**Colon amino acids, nucleosides and related metabolites in wild-type and Acod1-knockout mice across two colitis models (HILIC negative mode)**

Wild-type and Acod1-deficient mice were left untreated, infected with Citrobacter rodentium for 14 days, or given 4% DSS in drinking water for 5 days followed by 5 days of water. Their colons were analysed with a targeted negative-mode HILIC panel. ACOD1 produces itaconate, which restrains inflammation, and the knockout mice develop more severe colitis in both models.

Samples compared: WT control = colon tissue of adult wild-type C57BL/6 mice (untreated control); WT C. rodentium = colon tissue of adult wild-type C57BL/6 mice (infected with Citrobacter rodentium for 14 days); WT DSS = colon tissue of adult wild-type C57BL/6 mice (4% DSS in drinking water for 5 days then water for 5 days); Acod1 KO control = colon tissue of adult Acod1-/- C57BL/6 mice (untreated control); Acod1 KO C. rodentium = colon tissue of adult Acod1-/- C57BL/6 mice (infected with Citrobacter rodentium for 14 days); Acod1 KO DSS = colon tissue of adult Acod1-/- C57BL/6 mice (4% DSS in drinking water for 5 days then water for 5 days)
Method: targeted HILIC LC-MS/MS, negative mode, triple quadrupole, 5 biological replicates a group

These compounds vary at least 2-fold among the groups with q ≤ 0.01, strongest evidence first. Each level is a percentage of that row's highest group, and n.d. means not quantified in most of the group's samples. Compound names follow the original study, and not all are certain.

Inosine | WT control = 16, WT C. rodentium = 18, WT DSS = 41, Acod1 KO control = 100, Acod1 KO C. rodentium = 7, Acod1 KO DSS = 11
Orotic acid | WT control = 38, WT C. rodentium = 59, WT DSS = 35, Acod1 KO control = 12, Acod1 KO C. rodentium = 100, Acod1 KO DSS = 36
Glutathione disulfide | WT control = 29, WT C. rodentium = 99, WT DSS = 35, Acod1 KO control = 20, Acod1 KO C. rodentium = 100, Acod1 KO DSS = 35
Aspartic acid | WT control = 44, WT C. rodentium = 95, WT DSS = 44, Acod1 KO control = 32, Acod1 KO C. rodentium = 100, Acod1 KO DSS = 69
Glutamic acid | WT control = 56, WT C. rodentium = 96, WT DSS = 58, Acod1 KO control = 37, Acod1 KO C. rodentium = 100, Acod1 KO DSS = 57
N-Acetylglycine | WT control = 100, WT C. rodentium = 35, WT DSS = 34, Acod1 KO control = 48, Acod1 KO C. rodentium = 36, Acod1 KO DSS = 34
Citrulline | WT control = 38, WT C. rodentium = 65, WT DSS = 37, Acod1 KO control = 33, Acod1 KO C. rodentium = 100, Acod1 KO DSS = 37

Inosine is highest in untreated knockout colon, matching the disturbance of purine metabolism in Acod1-deficient mice. Glutathione disulfide, aspartate, glutamate, orotic acid and citrulline are raised in C. rodentium-infected colon, most in the knockout and for several also in wild type. This suggests oxidative stress and altered amino acid and pyrimidine metabolism during infectious colitis.